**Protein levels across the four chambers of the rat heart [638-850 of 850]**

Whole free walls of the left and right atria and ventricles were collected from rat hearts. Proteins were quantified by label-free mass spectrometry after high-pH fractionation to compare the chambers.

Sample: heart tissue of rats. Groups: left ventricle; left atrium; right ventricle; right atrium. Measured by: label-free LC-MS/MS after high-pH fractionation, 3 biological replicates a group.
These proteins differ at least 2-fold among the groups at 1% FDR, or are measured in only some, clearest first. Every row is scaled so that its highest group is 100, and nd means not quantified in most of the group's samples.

  Vwa5a (von Willebrand factor A domain containing 5A)	left ventricle = 42, left atrium = 83, right ventricle = 50, right atrium = 100
  Sh3kbp1 (SH3 domain-containing kinase-binding protein 1)	left ventricle = 100, left atrium = 43, right ventricle = 91, right atrium = 39
  Ccdc127 (coiled-coil domain containing 127)	left ventricle = 100, left atrium = 40, right ventricle = 63, right atrium = 33
  Cadm3 (cell adhesion molecule 3)	left ventricle = 36, left atrium = 78, right ventricle = 76, right atrium = 100
  Dlat (Dihydrolipoyllysine-residue acetyltransferase component of pyruvate dehydrogenase complex, mitochondrial)	left ventricle = 100, left atrium = 43, right ventricle = 93, right atrium = 47
  Stoml2 (Stomatin-like protein 2, mitochondrial)	left ventricle = 100, left atrium = 36, right ventricle = 85, right atrium = 44
  Pgm5 (Phosphoglucomutase-like protein 5)	left ventricle = 48, left atrium = 98, right ventricle = 74, right atrium = 100
  Dbi (diazepam binding inhibitor (GABA receptor modulator, acyl-CoA binding protein))	left ventricle = 100, left atrium = 43, right ventricle = 76, right atrium = 38
  Wdr6 (tRNA (34-2'-O)-methyltransferase regulator WDR6)	left ventricle = 38, left atrium = 100, right ventricle = 40, right atrium = 93
  Bcap29 (B-cell receptor-associated protein 29)	left ventricle = 100, left atrium = 39, right ventricle = 81, right atrium = 39
  Col1a1 (Collagen alpha-1(I) chain)	left ventricle = 35, left atrium = 97, right ventricle = 54, right atrium = 100
  Aif1l (allograft inflammatory factor 1-like)	left ventricle = 35, left atrium = 93, right ventricle = 42, right atrium = 100
  Ociad1 (OCIA domain containing 1)	left ventricle = 89, left atrium = 53, right ventricle = 100, right atrium = 46
  Abcd1 (ATP-binding cassette, subfamily D (ALD), member 1)	left ventricle = 100, left atrium = 53, right ventricle = 79, right atrium = 34
  Mpc1 (mitochondrial pyruvate carrier 1)	left ventricle = 100, left atrium = 38, right ventricle = 43, right atrium = 41
  Bgn (biglycan)	left ventricle = 44, left atrium = 76, right ventricle = 100, right atrium = 89
  Abhd16a (abhydrolase domain containing 16A)	left ventricle = 100, left atrium = 49, right ventricle = 64, right atrium = 44
  Casq2 (calsequestrin 2 (cardiac muscle))	left ventricle = 84, left atrium = 48, right ventricle = 100, right atrium = 49
  Isoc2a (similar to isochorismatase domain containing 2)	left ventricle = 100, left atrium = 34, right ventricle = 81, right atrium = 49
  Snta1 (syntrophin, alpha 1)	left ventricle = 86, left atrium = 46, right ventricle = 100, right atrium = 38
  Mrpl13 (mitochondrial ribosomal protein L13)	left ventricle = 100, left atrium = 41, right ventricle = 72, right atrium = 46
  Scyl1 (N-terminal kinase-like protein)	left ventricle = 36, left atrium = 79, right ventricle = 50, right atrium = 100
  Actb (actin, beta)	left ventricle = 47, left atrium = 98, right ventricle = 100, right atrium = 77
  Glrx2 (Glutaredoxin-2, mitochondrial)	left ventricle = 100, left atrium = 35, right ventricle = 98, right atrium = 49
  Gtf2i (General transcription factor II-I)	left ventricle = 44, left atrium = 95, right ventricle = 68, right atrium = 100
  Abcb7 (ATP-binding cassette, subfamily B (MDR/TAP), member 7)	left ventricle = 92, left atrium = 54, right ventricle = 100, right atrium = 47
  Ppp1r13l (protein phosphatase 1, regulatory subunit 13 like)	left ventricle = 45, left atrium = 88, right ventricle = 49, right atrium = 100
  Akap13 (A kinase (PRKA) anchor protein 13)	left ventricle = 60, left atrium = 75, right ventricle = 39, right atrium = 100
  Renbp (renin binding protein)	left ventricle = 55, left atrium = 100, right ventricle = 41, right atrium = 97
  Atp5j (ATP synthase, H+ transporting, mitochondrial Fo complex, subunit F6)	left ventricle = 100, left atrium = 43, right ventricle = 68, right atrium = 42
  Gtpbp6 (GTP binding protein 6 (putative))	left ventricle = 75, left atrium = 34, right ventricle = 100, right atrium = 45
  Idh2 (isocitrate dehydrogenase 2 (NADP+), mitochondrial)	left ventricle = 94, left atrium = 45, right ventricle = 100, right atrium = 52
  Coq4 (coenzyme Q4)	left ventricle = 100, left atrium = 34, right ventricle = 91, right atrium = 39
  Slirp (SRA stem-loop interacting RNA binding protein)	left ventricle = 100, left atrium = 39, right ventricle = 90, right atrium = 39
  Otud4 (OTU deubiquitinase 4)	left ventricle = 89, left atrium = 42, right ventricle = 100, right atrium = 52
  Trip11 (thyroid hormone receptor interactor 11)	left ventricle = 58, left atrium = 100, right ventricle = 46, right atrium = 99
  Abhd11 (abhydrolase domain containing 11)	left ventricle = 100, left atrium = 44, right ventricle = 92, right atrium = 44
  Cpt1b (Carnitine O-palmitoyltransferase 1, muscle isoform)	left ventricle = 84, left atrium = 47, right ventricle = 100, right atrium = 50
  ENSRNOG00000023227 (Uncharacterized protein)	left ventricle = 68, left atrium = 44, right ventricle = 100, right atrium = 48
  Dsg2 (desmoglein 2)	left ventricle = 46, left atrium = 88, right ventricle = 75, right atrium = 100
  Thumpd1 (THUMP domain containing 1)	left ventricle = 40, left atrium = 80, right ventricle = 70, right atrium = 100
  Gimap4 (GTPase, IMAP family member 4)	left ventricle = 100, left atrium = 45, right ventricle = 98, right atrium = 54
  Copb2 (coatomer protein complex, subunit beta 2 (beta prime))	left ventricle = 44, left atrium = 98, right ventricle = 64, right atrium = 100
  Rpl21 (similar to ribosomal protein L21)	left ventricle = 67, left atrium = 38, right ventricle = 100, right atrium = 42
  Pgm3 (phosphoglucomutase 3)	left ventricle = 50, left atrium = 92, right ventricle = 51, right atrium = 100
  ENSRNOG00000045538 (Uncharacterized protein)	left ventricle = 50, left atrium = 100, right ventricle = 52, right atrium = 91
  Minos1 (mitochondrial inner membrane organizing system 1)	left ventricle = 100, left atrium = 40, right ventricle = 99, right atrium = 35
  Ugp2 (UDP-glucose pyrophosphorylase 2)	left ventricle = 100, left atrium = 50, right ventricle = 88, right atrium = 48
  Mmaa (methylmalonic aciduria (cobalamin deficiency) cblA type)	left ventricle = 86, left atrium = 47, right ventricle = 100, right atrium = 49
  Atp5h (ATP synthase, H+ transporting, mitochondrial Fo complex, subunit d)	left ventricle = 83, left atrium = 55, right ventricle = 100, right atrium = 49
  Atp1b1 (ATPase, Na+/K+ transporting, beta 1 polypeptide)	left ventricle = 100, left atrium = 45, right ventricle = 77, right atrium = 42
  Cyb5b (cytochrome b5 type B (outer mitochondrial membrane))	left ventricle = 100, left atrium = 44, right ventricle = 77, right atrium = 47
  Atp6v0a1 (ATPase, H+ transporting, lysosomal V0 subunit A1)	left ventricle = 100, left atrium = 97, right ventricle = 44, right atrium = 94
  Timm8b (Mitochondrial import inner membrane translocase subunit Tim8 B)	left ventricle = 100, left atrium = 50, right ventricle = 89, right atrium = 46
  Arfgap3 (ADP-ribosylation factor GTPase-activating protein 3)	left ventricle = 48, left atrium = 100, right ventricle = 41, right atrium = 92
  Cox4i1 (cytochrome c oxidase subunit IV isoform 1)	left ventricle = 100, left atrium = 37, right ventricle = 66, right atrium = 36
  Ncam1 (neural cell adhesion molecule 1)	left ventricle = 45, left atrium = 83, right ventricle = 40, right atrium = 100
  Fasn (Fatty acid synthase)	left ventricle = 42, left atrium = 100, right ventricle = 56, right atrium = 86
  Plg (Plasminogen)	left ventricle = 46, left atrium = 95, right ventricle = 69, right atrium = 100
  Hist1h4b (histone cluster 1, H4b)	left ventricle = 65, left atrium = 89, right ventricle = 39, right atrium = 100
  Gnas (GNAS complex locus)	left ventricle = 92, left atrium = 41, right ventricle = 100, right atrium = 50
  Sco1 (SCO1 cytochrome c oxidase assembly protein)	left ventricle = 100, left atrium = 44, right ventricle = 74, right atrium = 43
  Postn (periostin, osteoblast specific factor)	left ventricle = 57, left atrium = 43, right ventricle = 100, right atrium = 44
  Chchd4 (Mitochondrial intermembrane space import and assembly protein 40)	left ventricle = 84, left atrium = 45, right ventricle = 100, right atrium = 46
  Col6a6 (collagen, type VI, alpha 6)	left ventricle = 37, left atrium = 100, right ventricle = 45, right atrium = 97
  Perm1 (PPARGC1 and ESRR induced regulator, muscle 1)	left ventricle = 100, left atrium = 46, right ventricle = 76, right atrium = 51
  Akr1c15 (Aldo-keto reductase family 1 member C15)	left ventricle = 100, left atrium = 40, right ventricle = 89, right atrium = 56
  Snd1 (staphylococcal nuclease and tudor domain containing 1)	left ventricle = 50, left atrium = 100, right ventricle = 50, right atrium = 83
  Gsdmd (gasdermin D)	left ventricle = 38, left atrium = 80, right ventricle = 50, right atrium = 100
  Lias (Lipoyl synthase, mitochondrial)	left ventricle = 96, left atrium = 47, right ventricle = 100, right atrium = 56
  Mien1 (migration and invasion enhancer 1)	left ventricle = 99, left atrium = 36, right ventricle = 100, right atrium = 41
  Fam234b (similar to hypothetical protein DKFZp761D0211)	left ventricle = 95, left atrium = 100, right ventricle = 36, right atrium = 87
  Tomm20 (Mitochondrial import receptor subunit TOM20 homolog)	left ventricle = 100, left atrium = 39, right ventricle = 38, right atrium = 42
  Mrps5 (mitochondrial ribosomal protein S5)	left ventricle = 100, left atrium = 41, right ventricle = 86, right atrium = 56
  Mrps22 (mitochondrial ribosomal protein S22)	left ventricle = 89, left atrium = 60, right ventricle = 100, right atrium = 45
  Stk3 (serine/threonine kinase 3)	left ventricle = 43, left atrium = 80, right ventricle = 39, right atrium = 100
  Pcdh7 (protocadherin 7)	left ventricle = 50, left atrium = 100, right ventricle = 39, right atrium = 87
  Cisd2 (CDGSH iron sulfur domain 2)	left ventricle = 100, left atrium = 42, right ventricle = 62, right atrium = 45
  Mrpl4 (mitochondrial ribosomal protein L4)	left ventricle = 100, left atrium = 37, right ventricle = 96, right atrium = 42
  Phkg1 (Phosphorylase b kinase gamma catalytic chain, skeletal muscle/heart isoform)	left ventricle = 52, left atrium = 94, right ventricle = 46, right atrium = 100
  Heatr3 (HEAT repeat containing 3)	left ventricle = nd, left atrium = nd, right ventricle = 100, right atrium = 38
  ENSRNOG00000027694 (ribosomal protein S7-like)	left ventricle = 100, left atrium = 40, right ventricle = 96, right atrium = 52
  Pdxp (pyridoxal (pyridoxine, vitamin B6) phosphatase)	left ventricle = 49, left atrium = 86, right ventricle = 45, right atrium = 100
  Gorasp2 (golgi reassembly stacking protein 2)	left ventricle = 56, left atrium = 100, right ventricle = 47, right atrium = 96
  Dcn (Decorin)	left ventricle = 68, left atrium = 46, right ventricle = 100, right atrium = 52
  Cdh13 (cadherin 13)	left ventricle = 54, left atrium = 100, right ventricle = 44, right atrium = 99
  Mut (methylmalonyl CoA mutase)	left ventricle = 100, left atrium = 59, right ventricle = 99, right atrium = 48
  Nudt19 (nudix (nucleoside diphosphate linked moiety X)-type motif 19)	left ventricle = 100, left atrium = 45, right ventricle = 86, right atrium = 52
  Gatb (PET112-like (yeast))	left ventricle = 100, left atrium = 49, right ventricle = 88, right atrium = 41
  Fn1 (fibronectin 1)	left ventricle = 46, left atrium = 100, right ventricle = 75, right atrium = 89
  Tmx3 (thioredoxin-related transmembrane protein 3)	left ventricle = 63, left atrium = 100, right ventricle = 44, right atrium = 88
  Cd44 (Cd44 molecule)	left ventricle = 37, left atrium = 100, right ventricle = 60, right atrium = 87
  Lpgat1 (lysophosphatidylglycerol acyltransferase 1)	left ventricle = 100, left atrium = 45, right ventricle = 47, right atrium = 40
  Clpx (ATP-dependent clpX-like chaperone, mitochondrial)	left ventricle = 100, left atrium = 53, right ventricle = 100, right atrium = 49
  Mgll (Monoglyceride lipase)	left ventricle = 100, left atrium = 48, right ventricle = 93, right atrium = 51
  Actn4 (actinin alpha 4)	left ventricle = 48, left atrium = 100, right ventricle = 83, right atrium = 95
  Ctnna3 (catenin (cadherin associated protein), alpha 3)	left ventricle = 37, left atrium = 100, right ventricle = 73, right atrium = 72
  Ehd1 (EH domain-containing protein 1)	left ventricle = 100, left atrium = 50, right ventricle = 89, right atrium = 51
  Get4 (golgi to ER traffic protein 4 homolog (S. cerevisiae))	left ventricle = 58, left atrium = 100, right ventricle = 44, right atrium = 78
  Mrpl47 (mitochondrial ribosomal protein L47)	left ventricle = 92, left atrium = 45, right ventricle = 100, right atrium = 48
  Sdcbp (syndecan binding protein)	left ventricle = 100, left atrium = 45, right ventricle = 78, right atrium = 46
  Mon2 (MON2 homolog (S. cerevisiae))	left ventricle = 54, left atrium = 92, right ventricle = 48, right atrium = 100
  Ablim1 (actin-binding LIM protein 1)	left ventricle = 65, left atrium = 42, right ventricle = 100, right atrium = 43
  Qrsl1 (Glutamyl-tRNA(Gln) amidotransferase subunit A, mitochondrial)	left ventricle = 100, left atrium = 43, right ventricle = 57, right atrium = 40
  Hspb3 (heat shock protein B3)	left ventricle = 49, left atrium = 99, right ventricle = 51, right atrium = 100
  Tnik (TRAF2 and NCK interacting kinase)	left ventricle = 100, left atrium = 55, right ventricle = 89, right atrium = 46
  Pccb (propionyl CoA carboxylase, beta polypeptide)	left ventricle = 97, left atrium = 49, right ventricle = 100, right atrium = 49
  Agpat5 (1-acylglycerol-3-phosphate O-acyltransferase 5)	left ventricle = 59, left atrium = 100, right ventricle = 39, right atrium = 99
  Mrpl27 (mitochondrial ribosomal protein L27)	left ventricle = 100, left atrium = 62, right ventricle = 99, right atrium = 45
  Sil1 (Nucleotide exchange factor SIL1)	left ventricle = 45, left atrium = 100, right ventricle = 60, right atrium = 86
  Mrpl38 (Large ribosomal subunit protein mL38)	left ventricle = 100, left atrium = 44, right ventricle = 77, right atrium = 53
  Pdxdc1 (pyridoxal-dependent decarboxylase domain containing 1)	left ventricle = 48, left atrium = 100, right ventricle = 50, right atrium = 81
  Aak1 (AP2 associated kinase 1)	left ventricle = 55, left atrium = 100, right ventricle = 48, right atrium = 85
  Gstt2 (glutathione S-transferase, theta 2)	left ventricle = 80, left atrium = 63, right ventricle = 100, right atrium = 43
  Alg11 (ALG11, alpha-1,2-mannosyltransferase)	left ventricle = 45, left atrium = 100, right ventricle = 47, right atrium = 91
  C4a (complement component 4A (Rodgers blood group))	left ventricle = 56, left atrium = 97, right ventricle = 48, right atrium = 100
  Gprin3 (GPRIN family member 3)	left ventricle = 46, left atrium = 100, right ventricle = 58, right atrium = 90
  Grtp1 (growth hormone regulated TBC protein 1)	left ventricle = 100, left atrium = 61, right ventricle = 95, right atrium = 45
  Nrbp2 (nuclear receptor binding protein 2)	left ventricle = 47, left atrium = 100, right ventricle = 57, right atrium = 99
  Calu (calumenin)	left ventricle = 50, left atrium = 95, right ventricle = 51, right atrium = 100
  Afg3l1 (AFG3(ATPase family gene 3)-like 1 (S. cerevisiae))	left ventricle = 93, left atrium = 44, right ventricle = 100, right atrium = 41
  Rpl19 (Large ribosomal subunit protein eL19)	left ventricle = 100, left atrium = 49, right ventricle = 79, right atrium = 58
  Timm8a1 (translocase of inner mitochondrial membrane 8 homolog A1 (yeast))	left ventricle = 89, left atrium = 43, right ventricle = 100, right atrium = 43
  Sod2 (Superoxide dismutase [Mn], mitochondrial)	left ventricle = 100, left atrium = 46, right ventricle = 75, right atrium = 61
  Galnt1 (Polypeptide N-acetylgalactosaminyltransferase 1)	left ventricle = 41, left atrium = 95, right ventricle = 51, right atrium = 100
  Ppp4r3a (SMEK homolog 1, suppressor of mek1 (Dictyostelium))	left ventricle = 51, left atrium = 92, right ventricle = 41, right atrium = 100
  Echdc2 (enoyl CoA hydratase domain containing 2)	left ventricle = 97, left atrium = 48, right ventricle = 100, right atrium = 47
  Akr1e2 (1,5-anhydro-D-fructose reductase)	left ventricle = 100, left atrium = 40, right ventricle = 85, right atrium = 54
  Gpc1 (glypican 1)	left ventricle = 100, left atrium = 54, right ventricle = 77, right atrium = 47
  LOC360919 (similar to alpha-fetoprotein)	left ventricle = 43, left atrium = 100, right ventricle = 55, right atrium = 95
  Slc25a24 (solute carrier family 25 (mitochondrial carrier, phosphate carrier), member 24)	left ventricle = 53, left atrium = 88, right ventricle = 47, right atrium = 100
  Hsd17b4 (hydroxysteroid (17-beta) dehydrogenase 4)	left ventricle = 100, left atrium = 49, right ventricle = 85, right atrium = 41
  Asb2 (ankyrin repeat and SOCS box-containing 2)	left ventricle = 100, left atrium = 44, right ventricle = 60, right atrium = 41
  Ppp1r14c (Protein phosphatase 1 regulatory subunit 14C)	left ventricle = 100, left atrium = 39, right ventricle = 94, right atrium = 46
  Ppm1k (Protein phosphatase Mn(2+)-dependent 1K)	left ventricle = 78, left atrium = 41, right ventricle = 100, right atrium = 57
  Dlst (dihydrolipoamide S-succinyltransferase (E2 component of 2-oxo-glutarate complex))	left ventricle = 100, left atrium = 47, right ventricle = 73, right atrium = 51
  Mrpl3 (mitochondrial ribosomal protein L3)	left ventricle = 99, left atrium = 45, right ventricle = 100, right atrium = 55
  Tecr (Very-long-chain enoyl-CoA reductase)	left ventricle = 100, left atrium = 78, right ventricle = 45, right atrium = 81
  Mrps35 (mitochondrial ribosomal protein S35)	left ventricle = 100, left atrium = 49, right ventricle = 79, right atrium = 49
  Ndufaf1 (NADH dehydrogenase (ubiquinone) complex I, assembly factor 1)	left ventricle = 100, left atrium = 49, right ventricle = 72, right atrium = 49
  Ppa1 (pyrophosphatase (inorganic) 1)	left ventricle = 99, left atrium = 45, right ventricle = 100, right atrium = 52
  Etfb (Electron transfer flavoprotein subunit beta)	left ventricle = 100, left atrium = 48, right ventricle = 94, right atrium = 55
  Rpl18a (Large ribosomal subunit protein eL20)	left ventricle = 100, left atrium = 47, right ventricle = 71, right atrium = 49
  Mrpl17 (Large ribosomal subunit protein bL17m)	left ventricle = 100, left atrium = 54, right ventricle = 89, right atrium = 45
  Plin4 (perilipin 4)	left ventricle = 100, left atrium = 59, right ventricle = 96, right atrium = 45
  Atp5d (ATP synthase, H+ transporting, mitochondrial F1 complex, delta subunit)	left ventricle = 100, left atrium = 48, right ventricle = 96, right atrium = 42
  Lgals3 (Galectin-3)	left ventricle = 42, left atrium = 92, right ventricle = 79, right atrium = 100
  Dnajb11 (DnaJ (Hsp40) homolog, subfamily B, member 11)	left ventricle = 47, left atrium = 100, right ventricle = 54, right atrium = 93
  Palm (Paralemmin-1)	left ventricle = 55, left atrium = 100, right ventricle = 47, right atrium = 82
  Akap1 (A kinase (PRKA) anchor protein 1)	left ventricle = 100, left atrium = 48, right ventricle = 73, right atrium = 47
  Ltbp4 (latent transforming growth factor beta binding protein 4)	left ventricle = 47, left atrium = 83, right ventricle = 65, right atrium = 100
  Mtch2 (mitochondrial carrier 2)	left ventricle = 100, left atrium = 47, right ventricle = 62, right atrium = 50
  Abr (active BCR-related)	left ventricle = 42, left atrium = 90, right ventricle = 48, right atrium = 100
  Gcsh (Glycine cleavage system H protein, mitochondrial)	left ventricle = 100, left atrium = 46, right ventricle = 83, right atrium = 49
  Pkig (protein kinase (cAMP-dependent, catalytic) inhibitor gamma)	left ventricle = 65, left atrium = 92, right ventricle = 46, right atrium = 100
  Nsun4 (NOP2/Sun domain family, member 4)	left ventricle = 91, left atrium = 41, right ventricle = 100, right atrium = 50
  Trmt10c (tRNA methyltransferase 10 homolog C)	left ventricle = 100, left atrium = 43, right ventricle = 82, right atrium = 54
  Alkbh3 (Alpha-ketoglutarate-dependent dioxygenase alkB homolog 3)	left ventricle = 100, left atrium = 50, right ventricle = 91, right atrium = 48
  Mrpl28 (mitochondrial ribosomal protein L28)	left ventricle = 84, left atrium = 45, right ventricle = 100, right atrium = 48
  Actc1 (Actin, alpha cardiac muscle 1)	left ventricle = 48, left atrium = 87, right ventricle = 100, right atrium = 74
  Cbr4 (3-oxoacyl-[acyl-carrier-protein] reductase)	left ventricle = 100, left atrium = 46, right ventricle = 100, right atrium = 47
  Dap3 (death associated protein 3)	left ventricle = 100, left atrium = 48, right ventricle = 69, right atrium = 48
  Hmces (coatomer protein complex, subunit gamma 1)	left ventricle = 49, left atrium = 100, right ventricle = 66, right atrium = 93
  Carhsp1 (Calcium-regulated heat stable protein 1)	left ventricle = 84, left atrium = 46, right ventricle = 100, right atrium = 61
  Tacc2 (transforming, acidic coiled-coil containing protein 2)	left ventricle = 100, left atrium = 49, right ventricle = 81, right atrium = 58
  Sec22b (Vesicle-trafficking protein SEC22b)	left ventricle = 59, left atrium = 100, right ventricle = 50, right atrium = 97
  Sec31b (SEC31 homolog B (S. cerevisiae))	left ventricle = 96, left atrium = 53, right ventricle = 100, right atrium = 46
  Aars2 (alanyl-tRNA synthetase 2, mitochondrial)	left ventricle = 100, left atrium = 49, right ventricle = 90, right atrium = 47
  Cox17 (COX17 cytochrome c oxidase copper chaperone)	left ventricle = 82, left atrium = 43, right ventricle = 100, right atrium = 49
  Gcdh (glutaryl-CoA dehydrogenase)	left ventricle = 82, left atrium = 53, right ventricle = 100, right atrium = 49
  Mrps14 (mitochondrial ribosomal protein S14)	left ventricle = 84, left atrium = 44, right ventricle = 100, right atrium = 57
  Pex3 (peroxisomal biogenesis factor 3)	left ventricle = 100, left atrium = 49, right ventricle = 52, right atrium = 42
  Stat6 (signal transducer and activator of transcription 6, interleukin-4 induced)	left ventricle = 47, left atrium = 86, right ventricle = 45, right atrium = 100
  Mrpl1 (mitochondrial ribosomal protein L1)	left ventricle = 98, left atrium = 53, right ventricle = 100, right atrium = 49
  Timm50 (similar to translocase of inner mitochondrial membrane 50 homolog)	left ventricle = 100, left atrium = 49, right ventricle = 96, right atrium = 53
  Tpm3 (tropomyosin 3)	left ventricle = 45, left atrium = 93, right ventricle = 89, right atrium = 100
  Dip2c (DIP2 disco-interacting protein 2 homolog C (Drosophila))	left ventricle = 94, left atrium = 59, right ventricle = 100, right atrium = 48
  Rbx1 (ring-box 1, E3 ubiquitin protein ligase)	left ventricle = 44, left atrium = 57, right ventricle = 100, right atrium = 55
  Tgfb1i1 (transforming growth factor beta 1 induced transcript 1)	left ventricle = 46, left atrium = 100, right ventricle = 49, right atrium = 98
  Larp4 (La ribonucleoprotein domain family, member 4)	left ventricle = 100, left atrium = 44, right ventricle = 89, right atrium = 42
  Gstk1 (Glutathione S-transferase kappa 1)	left ventricle = 100, left atrium = 60, right ventricle = 97, right atrium = 48
  Ccdc91 (Coiled-coil domain-containing protein 91)	left ventricle = 57, left atrium = 91, right ventricle = 47, right atrium = 100
  Gpx4 (glutathione peroxidase 4)	left ventricle = 83, left atrium = 47, right ventricle = 100, right atrium = 59
  Ubr1 (ubiquitin protein ligase E3 component n-recognin 1)	left ventricle = 50, left atrium = 90, right ventricle = 53, right atrium = 100
  Fam40b (striatin interacting protein 2)	left ventricle = 44, left atrium = 100, right ventricle = 58, right atrium = 89
  Copg2 (coatomer protein complex, subunit gamma 2)	left ventricle = 46, left atrium = 100, right ventricle = 47, right atrium = 97
  H2b (histone cluster 1, H2bc-like 1)	left ventricle = 67, left atrium = 100, right ventricle = 49, right atrium = 95
  Hsd17b8 (hydroxysteroid (17-beta) dehydrogenase 8)	left ventricle = 99, left atrium = 49, right ventricle = 100, right atrium = 50
  Pnkd (paroxysmal nonkinesigenic dyskinesia)	left ventricle = 100, left atrium = 52, right ventricle = 100, right atrium = 45
  Abcb8 (Mitochondrial potassium channel ATP-binding subunit)	left ventricle = 100, left atrium = 52, right ventricle = 78, right atrium = 47
  Chm (choroideremia (Rab escort protein 1))	left ventricle = 48, left atrium = 86, right ventricle = 53, right atrium = 100
  Nme2 (Nucleoside diphosphate kinase B)	left ventricle = 100, left atrium = 48, right ventricle = 77, right atrium = 64
  Dhps (Deoxyhypusine synthase)	left ventricle = 80, left atrium = 46, right ventricle = 100, right atrium = 47
  Timm22 (Mitochondrial import inner membrane translocase subunit Tim22)	left ventricle = 93, left atrium = 48, right ventricle = 100, right atrium = 50
  Iffo2 (taste receptor, type 1, member 2)	left ventricle = 89, left atrium = 46, right ventricle = 100, right atrium = 63
  Safb (scaffold attachment factor B)	left ventricle = 47, left atrium = 100, right ventricle = 68, right atrium = 78
  Vti1b (vesicle transport through interaction with t-SNAREs 1B)	left ventricle = 77, left atrium = 94, right ventricle = 49, right atrium = 100
  Tpmt (thiopurine S-methyltransferase)	left ventricle = 76, left atrium = 50, right ventricle = 100, right atrium = 50
  Kif13b (kinesin family member 13B)	left ventricle = 47, left atrium = 100, right ventricle = 72, right atrium = 91
  Sun2 (Sad1 and UNC84 domain containing 2)	left ventricle = 49, left atrium = 95, right ventricle = 62, right atrium = 100
  Mff (mitochondrial fission factor)	left ventricle = 100, left atrium = 49, right ventricle = 76, right atrium = 58
  Mrpl50 (mitochondrial ribosomal protein L50)	left ventricle = 100, left atrium = 56, right ventricle = 84, right atrium = 48
  Ecsit (Evolutionarily conserved signaling intermediate in Toll pathway, mitochondrial)	left ventricle = 100, left atrium = 48, right ventricle = 70, right atrium = 60
  Ciapin1 (Anamorsin)	left ventricle = 100, left atrium = 59, right ventricle = 86, right atrium = 49
  Taco1 (Translational activator of cytochrome c oxidase 1)	left ventricle = 95, left atrium = 65, right ventricle = 100, right atrium = 50
  Ctgf (connective tissue growth factor)	left ventricle = nd, left atrium = 60, right ventricle = nd, right atrium = 100
  Prkdc (protein kinase, DNA activated, catalytic polypeptide)	left ventricle = nd, left atrium = 100, right ventricle = 50, right atrium = nd
  Traf5 (similar to TNF receptor-associated factor 5)	left ventricle = nd, left atrium = 100, right ventricle = nd, right atrium = 61
  Thada (thyroid adenoma associated)	left ventricle = 67, left atrium = 100, right ventricle = nd, right atrium = 55
  Ica1 (islet cell autoantigen 1)	left ventricle = nd, left atrium = 85, right ventricle = nd, right atrium = 100
  Loxl1 (lysyl oxidase-like 1)	left ventricle = nd, left atrium = 100, right ventricle = nd, right atrium = 80
  Atp1b4 (ATPase, (Na+)/K+ transporting, beta 4 polypeptide)	left ventricle = nd, left atrium = 85, right ventricle = nd, right atrium = 100
  Atp6v1g2 (ATPase, H+ transporting, lysosomal V1 subunit G2)	left ventricle = nd, left atrium = 100, right ventricle = nd, right atrium = 94